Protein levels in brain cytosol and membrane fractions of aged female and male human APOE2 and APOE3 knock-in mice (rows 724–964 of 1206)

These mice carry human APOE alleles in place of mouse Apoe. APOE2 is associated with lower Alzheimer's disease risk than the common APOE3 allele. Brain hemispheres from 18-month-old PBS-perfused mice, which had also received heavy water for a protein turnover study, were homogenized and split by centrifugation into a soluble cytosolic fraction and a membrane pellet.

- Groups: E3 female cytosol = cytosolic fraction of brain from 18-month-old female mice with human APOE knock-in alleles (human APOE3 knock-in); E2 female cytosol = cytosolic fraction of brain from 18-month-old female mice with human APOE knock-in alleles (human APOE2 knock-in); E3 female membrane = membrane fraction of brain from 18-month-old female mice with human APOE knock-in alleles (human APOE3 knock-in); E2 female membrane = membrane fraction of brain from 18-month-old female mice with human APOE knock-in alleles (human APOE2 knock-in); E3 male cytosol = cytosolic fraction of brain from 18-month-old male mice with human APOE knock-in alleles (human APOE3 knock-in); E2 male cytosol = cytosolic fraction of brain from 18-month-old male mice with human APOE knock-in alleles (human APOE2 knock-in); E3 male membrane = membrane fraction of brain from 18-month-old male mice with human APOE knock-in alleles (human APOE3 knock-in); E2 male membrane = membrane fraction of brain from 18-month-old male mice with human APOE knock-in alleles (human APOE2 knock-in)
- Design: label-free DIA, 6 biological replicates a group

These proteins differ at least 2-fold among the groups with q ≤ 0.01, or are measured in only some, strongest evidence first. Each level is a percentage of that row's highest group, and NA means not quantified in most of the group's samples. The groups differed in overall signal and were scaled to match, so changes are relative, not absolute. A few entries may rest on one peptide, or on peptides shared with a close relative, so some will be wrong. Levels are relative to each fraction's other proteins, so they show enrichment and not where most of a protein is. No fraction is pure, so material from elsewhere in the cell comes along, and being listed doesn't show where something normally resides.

| symbol | E3 female cytosol | E2 female cytosol | E3 female membrane | E2 female membrane | E3 male cytosol | E2 male cytosol | E3 male membrane | E2 male membrane |
| --- | --- | --- | --- | --- | --- | --- | --- | --- |
| Yars1 | 100 | 91 | 47 | 42 | 65 | 64 | 24 | 23 |
| Syt1 | 27 | 33 | 98 | 100 | 39 | 47 | 83 | 85 |
| Plxnb2 | 27 | 29 | 90 | 100 | 41 | 42 | 95 | 96 |
| Tpm1 | 24 | 21 | 99 | 100 | 18 | 16 | 69 | 69 |
| Acad9 | 36 | 35 | 71 | 70 | 41 | 40 | 100 | 99 |
| Arpc5 | 94 | 100 | 49 | 48 | 64 | 55 | 32 | 31 |
| Lnpk | 40 | 42 | 100 | 94 | 51 | 50 | 77 | 80 |
| Vps26a | 92 | 95 | 58 | 54 | 100 | 94 | 16 | 16 |
| Pitpnm2 | 30 | 33 | 80 | 78 | 62 | 64 | 100 | 100 |
| Rab18 | 39 | 43 | 99 | 100 | 64 | 63 | 90 | 96 |
| Bpnt1 | 96 | 97 | 37 | 31 | 100 | 98 | 54 | 53 |
| Rap1gap2 | 100 | 94 | 46 | 41 | 77 | 79 | 27 | 28 |
| Atp2a2 | 40 | 45 | 99 | 100 | 47 | 51 | 92 | 95 |
| Padi2 | 33 | 29 | 97 | 100 | 25 | 20 | 38 | 37 |
| Sv2a | 22 | 30 | 63 | 59 | 31 | 32 | 100 | 99 |
| Clip1 | 100 | 96 | 20 | 21 | 71 | 69 | 52 | 57 |
| Rps9 | 70 | 67 | 46 | 45 | 100 | 96 | 40 | 38 |
| Sar1a | 100 | 99 | 36 | 35 | 93 | 75 | 38 | 38 |
| Emc2 | 35 | 35 | 100 | 92 | 52 | 48 | 80 | 81 |
| Ubr4 | 100 | 90 | 47 | 50 | 76 | 80 | 35 | 31 |
| Actr2 | 100 | 99 | 58 | 53 | 77 | 81 | 42 | 40 |
| Csnk2a2 | 91 | 85 | 35 | 39 | 95 | 100 | 54 | 50 |
| Nt5dc3 | 36 | 35 | 84 | 86 | 51 | 51 | 96 | 100 |
| Ap2a1 | 41 | 47 | 100 | 92 | 84 | 84 | 80 | 79 |
| Akr1b8 | 100 | 97 | 55 | 55 | 78 | 72 | 38 | 36 |
| Trim46 | 8 | 9 | 20 | 20 | 100 | 90 | 14 | 15 |
| Vgf | 23 | 24 | 75 | 77 | 63 | 56 | 99 | 100 |
| Cryab | 55 | 50 | 97 | 100 | 49 | 44 | 99 | 96 |
| Scg2 | 85 | 100 | 87 | 81 | 52 | 44 | 30 | 17 |
| Ermn | 31 | 30 | 66 | 63 | 42 | 43 | 99 | 100 |
| Hdgfl3 | 44 | 40 | 100 | 91 | 46 | 46 | 89 | 89 |
| Bag6 | 100 | 97 | 53 | 52 | 91 | 87 | 45 | 45 |
| Gucy1b1 | 100 | 100 | 58 | 59 | 25 | 24 | 12 | 12 |
| Ubxn6 | 100 | 95 | 58 | 56 | 60 | 60 | 41 | 40 |
| Flot2 | 20 | 28 | 100 | 95 | 30 | 36 | 90 | 95 |
| Rpn1 | 35 | 35 | 84 | 86 | 48 | 50 | 99 | 100 |
| Arfip2 | 93 | 100 | 8 | 8 | 68 | 64 | 56 | 42 |
| Aldh1b1 | 37 | 34 | 29 | 31 | 95 | 100 | 33 | 35 |
| Eef1d | 69 | 69 | 32 | 33 | 62 | 52 | 100 | 98 |
| Alcam | 20 | 27 | 100 | 100 | 34 | 47 | 83 | 86 |
| Dmtn | 47 | 47 | 95 | 100 | 45 | 45 | 64 | 63 |
| Ctnna2 | 42 | 49 | 98 | 100 | 16 | 16 | 90 | 92 |
| Ppp2r1b | 100 | 98 | 20 | 22 | 52 | 50 | 43 | 38 |
| Ptprn2 | 27 | 26 | 73 | 72 | 41 | 42 | 97 | 100 |
| Efhd2 | 99 | 100 | 21 | 19 | 83 | 56 | 28 | 27 |
| Rhob | 24 | 26 | 63 | 62 | 36 | 42 | 100 | 99 |
| Cct2 | 100 | 97 | 48 | 51 | 60 | 59 | 44 | 44 |
| Ppp3ca | 96 | 100 | 54 | 51 | 83 | 87 | 34 | 34 |
| Mal2 | 21 | 28 | 100 | 95 | 42 | 45 | 71 | 66 |
| Txndc5 | 51 | 52 | 43 | 43 | 100 | 97 | 68 | 68 |
| Enpp6 | 49 | 46 | 97 | 100 | 43 | 37 | 96 | 98 |
| Stxbp5 | 29 | 28 | 98 | 100 | 44 | 46 | 75 | 76 |
| Nars1 | 100 | 91 | 50 | 42 | 81 | 78 | 37 | 36 |
| Arhgef2 | 46 | 49 | 72 | 77 | 55 | 56 | 100 | 98 |
| Cycs | 58 | 56 | 99 | 100 | 35 | 33 | 41 | 39 |
| Coasy | 100 | 95 | 36 | 37 | 69 | 64 | 39 | 36 |
| Atp1a2 | 13 | 20 | 100 | 97 | 23 | 27 | 58 | 55 |
| Cntfr | 25 | 26 | 61 | 63 | 33 | 43 | 100 | 95 |
| Ilf2 | 42 | 41 | 100 | 96 | 40 | 39 | 92 | 94 |
| Btbd8 | 24 | 25 | 59 | 75 | 72 | 71 | 100 | 92 |
| Prxl2a | 30 | 37 | 98 | 95 | 64 | 69 | 98 | 100 |
| Rap1b | 14 | 18 | 35 | 31 | 15 | 17 | 97 | 100 |
| Sel1l | 21 | 20 | 69 | 72 | 100 | 95 | 52 | 56 |
| Nceh1 | 39 | 43 | 98 | 100 | 59 | 57 | 88 | 88 |
| Prkca | 28 | 31 | 89 | 100 | 85 | 98 | 89 | 84 |
| Csrp1 | 100 | 90 | 50 | 50 | 84 | 83 | 44 | 38 |
| Ssr4 | 27 | 36 | 79 | 73 | 64 | 72 | 96 | 100 |
| Rpl6 | 65 | 60 | 46 | 48 | 94 | 100 | 38 | 40 |
| Pitrm1 | 36 | 37 | 41 | 41 | 38 | 38 | 100 | 93 |
| Psmd8 | 100 | 98 | 33 | 26 | 92 | 82 | 44 | 42 |
| Psmc4 | 79 | 72 | 32 | 30 | 92 | 100 | 74 | 69 |
| Rab3c | 35 | 38 | 100 | 94 | 52 | 49 | 89 | 93 |
| Rbm3 | 36 | 35 | 61 | 62 | 74 | 65 | 100 | 94 |
| Hmox2 | 99 | 100 | 68 | 66 | 30 | 30 | 47 | 47 |
| Dctn2 | 90 | 89 | 71 | 69 | 100 | 99 | 46 | 50 |
| Crat | 44 | 40 | 40 | 39 | 20 | 20 | 98 | 100 |
| Hspe1 | 74 | 73 | 100 | 97 | 39 | 39 | 62 | 67 |
| Stx6 | 23 | 26 | 46 | 44 | 38 | 34 | 100 | 96 |
| Elmo1 | 42 | 45 | 49 | 52 | 19 | 22 | 100 | 100 |
| Csde1 | 100 | 97 | 63 | 73 | 58 | 56 | 35 | 32 |
| Abhd12 | 36 | 40 | 90 | 93 | 59 | 62 | 100 | 100 |
| Syp | 32 | 33 | 100 | 82 | 37 | 41 | 62 | 56 |
| Ddx39b | 98 | 95 | 53 | 54 | 100 | 95 | 41 | 39 |
| Picalm | 80 | 78 | 43 | 48 | 100 | 95 | 59 | 58 |
| Gabarapl2 | 72 | 69 | 94 | 100 | 38 | 41 | 55 | 58 |
| St13 | 75 | 69 | 37 | 35 | 97 | 100 | 39 | 37 |
| Prrt2 | 21 | 27 | 99 | 100 | 19 | 23 | 71 | 68 |
| Hacd3 | 35 | 39 | 66 | 60 | 75 | 70 | 96 | 100 |
| Snap29 | 57 | 53 | 92 | 100 | 35 | 26 | 38 | 34 |
| Adgrl1 | 12 | 14 | 96 | 100 | 21 | 20 | 53 | 52 |
| Slc38a3 | 17 | 20 | 100 | 90 | 45 | 47 | 92 | 100 |
| Pgrmc1 | 51 | 52 | 99 | 100 | 51 | 47 | 67 | 61 |
| Rab1b | 27 | 28 | 86 | 81 | 44 | 43 | 93 | 100 |
| Ppp2r1a | 79 | 77 | 41 | 40 | 100 | 98 | 48 | 46 |
| Tuba1c | 100 | 87 | 32 | 27 | 59 | 61 | 28 | 26 |
| Itm2b | 36 | 33 | 90 | 100 | 23 | 20 | 58 | 57 |
| Hook3 | 100 | 93 | 34 | 35 | 78 | 75 | 41 | 43 |
| Tmx3 | 34 | 41 | 100 | 94 | 62 | 65 | 86 | 89 |
| Rac1 | 49 | 47 | 99 | 100 | 53 | 53 | 68 | 71 |
| Dock7 | 23 | 22 | 100 | 85 | 22 | 23 | 56 | 54 |
| Sv2b | 25 | 29 | 97 | 96 | 37 | 37 | 100 | 94 |
| Lancl1 | 95 | 94 | 45 | 46 | 100 | 93 | 54 | 54 |
| Nptn | 21 | 29 | 100 | 93 | 34 | 49 | 88 | 88 |
| Stx17 | 22 | 23 | 95 | 100 | 14 | 13 | 16 | 15 |
| Cct4 | 100 | 100 | 63 | 66 | 74 | 74 | 49 | 48 |
| Ttyh1 | 31 | 36 | 98 | 100 | 33 | 42 | 99 | 96 |
| Hapln4 | 43 | 46 | 91 | 100 | 55 | 55 | 89 | 87 |
| Acadl | 98 | 94 | 47 | 44 | 94 | 100 | 63 | 62 |
| Ndrg2 | 90 | 89 | 65 | 64 | 98 | 100 | 51 | 48 |
| Kif3a | 100 | 96 | 47 | 49 | 91 | 91 | 41 | 32 |
| Wdr11 | 20 | 20 | 85 | 72 | 100 | 91 | 46 | 45 |
| Epn2 | 51 | 49 | 49 | 51 | 99 | 100 | 64 | 67 |
| Mgll | 44 | 52 | 96 | 100 | 39 | 39 | 96 | 86 |
| Gprin1 | 39 | 45 | 98 | 100 | 36 | 42 | 97 | 96 |
| Ddost | 22 | 25 | 97 | 100 | 47 | 50 | 55 | 59 |
| Ppfia2 | 51 | 47 | 99 | 100 | 46 | 47 | 95 | 99 |
| Brsk1 | 47 | 44 | 56 | 52 | 29 | 30 | 97 | 100 |
| Csnk2b | 44 | 43 | 41 | 29 | 100 | 97 | 70 | 62 |
| Ank2 | 38 | 41 | 78 | 78 | 64 | 69 | 100 | 97 |
| Tuba4a | 100 | 95 | 68 | 71 | 66 | 73 | 34 | 35 |
| Pfkp | 90 | 77 | 33 | 32 | 91 | 100 | 31 | 31 |
| Ndrg4 | 95 | 100 | 36 | 35 | 94 | 93 | 50 | 45 |
| Stxbp1 | 45 | 49 | 97 | 100 | 40 | 48 | 83 | 78 |
| Ap1b1 | 59 | 59 | 47 | 47 | 97 | 100 | 60 | 59 |
| Vapa | 41 | 45 | 94 | 100 | 69 | 71 | 93 | 91 |
| Nap1l1 | 100 | 95 | 54 | 55 | 75 | 75 | 45 | 44 |
| Amph | 100 | 100 | 60 | 53 | 85 | 84 | 44 | 43 |
| Csnk2a1 | 100 | 97 | 41 | 42 | 69 | 67 | 39 | 37 |
| Pcp4 | 100 | 99 | 30 | 31 | 55 | 38 | 22 | 18 |
| Kif5c | 100 | 96 | 32 | 32 | 68 | 70 | 36 | 38 |
| Rab1a | 48 | 47 | 100 | 98 | 43 | 40 | 65 | 65 |
| Exoc8 | 81 | 84 | 95 | 100 | 32 | 28 | 65 | 60 |
| Bcas3 | 100 | 97 | 58 | 54 | 61 | 62 | 44 | 44 |
| Psmd3 | 100 | 89 | 31 | 33 | 66 | 68 | 32 | 34 |
| Rps16 | 100 | 98 | 47 | 53 | 90 | 99 | 51 | 52 |
| Nrxn1 | 23 | 27 | 96 | 100 | 43 | 42 | 70 | 69 |
| Tfrc | 46 | 48 | 81 | 83 | 83 | 82 | 98 | 100 |
| Inpp4a | 79 | 78 | 65 | 66 | 100 | 100 | 52 | 49 |
| Apmap | 14 | 15 | 42 | 39 | 59 | 60 | 100 | 99 |
| Eif4g1 | 71 | 66 | 41 | 35 | 100 | 98 | 36 | 39 |
| Slc6a1 | 18 | 24 | 54 | 48 | 52 | 57 | 100 | 97 |
| Acot13 | 56 | 53 | 31 | 27 | 74 | 71 | 91 | 100 |
| G3bp2 | 65 | 65 | 35 | 40 | 100 | 100 | 42 | 41 |
| Rpl31 | 89 | 86 | 30 | 26 | 81 | 100 | 49 | 52 |
| Dnajc6 | 82 | 83 | 62 | 63 | 97 | 100 | 51 | 49 |
| Acadsb | 66 | 68 | 19 | 21 | 76 | 69 | 95 | 100 |
| Myl6 | 46 | 45 | 100 | 100 | 49 | 39 | 98 | 86 |
| Ptbp2 | 28 | 26 | 44 | 46 | 42 | 47 | 99 | 100 |
| Anxa6 | 14 | 16 | 100 | 99 | 52 | 66 | 70 | 72 |
| Fbxl16 | 65 | 69 | 45 | 41 | 98 | 100 | 53 | 50 |
| Alg2 | 40 | 41 | 100 | 97 | 60 | 60 | 73 | 74 |
| Strn4 | 74 | 76 | 38 | 38 | 94 | 100 | 69 | 73 |
| Rpl5 | 85 | 83 | 34 | 42 | 100 | 96 | 35 | 34 |
| Lpgat1 | 40 | 41 | 100 | 94 | 46 | 49 | 66 | 68 |
| Vps35 | 98 | 100 | 65 | 62 | 90 | 86 | 48 | 45 |
| Tmem163 | 43 | 43 | 100 | 91 | 34 | 40 | 86 | 99 |
| Phgdh | 100 | 96 | 42 | 42 | 83 | 92 | 53 | 52 |
| Fkbp1b | 100 | 100 | 78 | 79 | 44 | 41 | 35 | 36 |
| Ddx3x | 41 | 43 | 96 | 100 | 43 | 42 | 57 | 56 |
| Eef1b | 95 | 96 | 48 | 55 | 99 | 100 | 47 | 47 |
| Usp7 | 100 | 93 | 29 | 29 | 59 | 56 | 28 | 26 |
| Prkcb | 32 | 35 | 100 | 94 | 61 | 68 | 77 | 76 |
| Septin7 | 44 | 48 | 96 | 100 | 60 | 64 | 96 | 89 |
| Hycc2 | 35 | 41 | 95 | 97 | 59 | 63 | 100 | 100 |
| Rab2a | 37 | 40 | 99 | 98 | 74 | 77 | 96 | 100 |
| Actr3 | 84 | 79 | 47 | 46 | 94 | 100 | 57 | 54 |
| Ewsr1 | 27 | 26 | 100 | 93 | 66 | 65 | 86 | 89 |
| Dazap1 | 46 | 43 | 57 | 62 | 47 | 52 | 91 | 100 |
| Ctsd | 100 | 98 | 46 | 44 | 75 | 69 | 44 | 47 |
| Msn | 41 | 38 | 42 | 39 | 19 | 18 | 91 | 100 |
| Iqsec1 | 40 | 47 | 99 | 100 | 31 | 36 | 91 | 94 |
| Tppp | 100 | 99 | 85 | 89 | 63 | 66 | 50 | 47 |
| Rab8b | 36 | 39 | 67 | 70 | 50 | 45 | 96 | 100 |
| Cpne5 | 19 | 23 | 94 | 100 | 53 | 63 | 69 | 66 |
| Rps3 | 98 | 98 | 57 | 60 | 100 | 97 | 45 | 45 |
| Scamp1 | 35 | 38 | 98 | 96 | 82 | 86 | 97 | 100 |
| Hint2 | 72 | 77 | 100 | 90 | 35 | 38 | 55 | 53 |
| Cyfip1 | 43 | 45 | 83 | 85 | 96 | 90 | 96 | 100 |
| Ilf3 | 22 | 22 | 55 | 62 | 25 | 23 | 98 | 100 |
| Sucla2 | 50 | 50 | 76 | 75 | 44 | 43 | 98 | 100 |
| Nova1 | 23 | 22 | 100 | 91 | 66 | 61 | 52 | 51 |
| Mtss2 | 78 | 72 | 99 | 100 | 34 | 32 | 91 | 91 |
| Cpne6 | 25 | 28 | 100 | 96 | 62 | 71 | 53 | 52 |
| Prmt8 | 32 | 39 | 97 | 100 | 31 | 31 | 53 | 53 |
| Map4 | 53 | 51 | 100 | 100 | 49 | 52 | 73 | 73 |
| Fhl1 | 84 | 74 | 35 | 31 | 100 | 97 | 62 | 59 |
| Stx7 | 36 | 41 | 100 | 84 | 54 | 57 | 82 | 86 |
| Rps3a | 100 | 100 | 42 | 54 | 98 | 96 | 51 | 49 |
| Kcnj10 | 24 | 26 | 51 | 58 | 50 | 56 | 88 | 100 |
| Wdr47 | 72 | 72 | 45 | 50 | 94 | 100 | 56 | 56 |
| Rpl36 | 67 | 71 | 46 | 40 | 100 | 95 | 62 | 63 |
| Arhgap1 | 93 | 100 | 73 | 70 | 79 | 82 | 42 | 41 |
| Srprb | 42 | 39 | 79 | 84 | 95 | 92 | 97 | 100 |
| Rps10 | 82 | 80 | 60 | 55 | 100 | 77 | 41 | 43 |
| Hhatl | 24 | 23 | 100 | 96 | 39 | 33 | 52 | 49 |
| Dgke | 32 | 38 | 75 | 81 | 67 | 62 | 96 | 100 |
| Clptm1 | 34 | 34 | 100 | 95 | 29 | 31 | 56 | 52 |
| Gstz1 | 100 | 86 | 39 | 37 | 63 | 53 | 38 | 34 |
| Caprin1 | 100 | 100 | 41 | 48 | 100 | 87 | 30 | 30 |
| Ube2v2 | 100 | 84 | 29 | 27 | 26 | 23 | 15 | 15 |
| Hexb | 18 | 18 | 21 | 20 | 97 | 100 | 18 | 18 |
| Atp6v0a1 | 37 | 46 | 100 | 97 | 60 | 68 | 64 | 62 |
| Rps23 | 81 | 75 | 45 | 50 | 92 | 100 | 44 | 51 |
| Tecr | 34 | 33 | 73 | 74 | 56 | 57 | 100 | 97 |
| Rtn3 | 52 | 50 | 100 | 100 | 43 | 46 | 74 | 73 |
| Mtdh | 35 | 37 | 100 | 96 | 42 | 47 | 58 | 56 |
| Rps15a | 94 | 89 | 46 | 47 | 100 | 97 | 55 | 57 |
| Tpp1 | 61 | 62 | 37 | 48 | 100 | 94 | 54 | 52 |
| Pdcd6ip | 82 | 81 | 42 | 42 | 99 | 100 | 47 | 48 |
| Tollip | 93 | 91 | 54 | 53 | 100 | 100 | 47 | 46 |
| Pitpna | 81 | 77 | 65 | 61 | 98 | 100 | 29 | 28 |
| Kpna4 | 42 | 39 | 40 | 39 | 100 | 97 | 23 | 22 |
| Sh3glb2 | 97 | 100 | 60 | 57 | 88 | 72 | 45 | 39 |
| Cbr3 | 86 | 82 | 29 | 28 | 100 | 87 | 30 | 25 |
| Pdpk1 | 100 | 100 | 60 | 61 | 38 | 36 | 40 | 40 |
| Cs | 62 | 65 | 100 | 97 | 29 | 31 | 79 | 80 |
| Appl1 | 49 | 44 | 35 | 32 | 100 | 93 | 19 | 19 |
| Tubb3 | 100 | 94 | 31 | 32 | 74 | 82 | 31 | 31 |
| Dpysl3 | 98 | 89 | 38 | 38 | 88 | 100 | 35 | 36 |
| Prpsap2 | 97 | 86 | 36 | 34 | 96 | 100 | 34 | 36 |
| Sec23a | 90 | 87 | 39 | 41 | 96 | 100 | 79 | 68 |
| Ckap4 | 36 | 33 | 76 | 74 | 68 | 58 | 93 | 100 |
| Acot9 | 98 | 100 | 50 | 47 | 85 | 86 | 52 | 56 |
| Asah1 | 38 | 38 | 93 | 92 | 38 | 36 | 96 | 100 |
| Dlg3 | 44 | 47 | 95 | 100 | 56 | 58 | 91 | 93 |
| Tnpo2 | 56 | 50 | 22 | 20 | 100 | 96 | 29 | 27 |
| Tubb1 | 100 | 94 | 51 | 55 | 68 | 70 | 45 | 45 |
| Ap3d1 | 72 | 72 | 45 | 44 | 100 | 98 | 42 | 41 |
| Tmx2 | 43 | 46 | 96 | 93 | 70 | 73 | 100 | 93 |
| Fermt2 | 100 | 96 | 40 | 43 | 97 | 93 | 51 | 53 |
| Ptpn5 | 25 | 28 | 100 | 92 | 21 | 22 | 81 | 69 |
| Vsnl1 | 24 | 27 | 99 | 100 | 24 | 26 | 43 | 43 |
| Atp6ap2 | 32 | 37 | 90 | 75 | 34 | 31 | 100 | 88 |
| Sh3d21 | 25 | 28 | 60 | 80 | 54 | 49 | 69 | 100 |
| Pgap1 | 29 | 33 | 52 | 55 | 35 | 39 | 100 | 97 |
| Ighm | 76 | 100 | 46 | 63 | 57 | 47 | 24 | 22 |
| Necab2 | 98 | 100 | 48 | 41 | 74 | 64 | 38 | 34 |
| Rab3a | 56 | 60 | 97 | 100 | 50 | 50 | 79 | 81 |
| Pip4k2a | 100 | 91 | 20 | 18 | 44 | 44 | 54 | 48 |
| Eef1a1 | 100 | 89 | 61 | 59 | 51 | 50 | 19 | 20 |
| Aldh5a1 | 67 | 66 | 100 | 97 | 46 | 51 | 90 | 92 |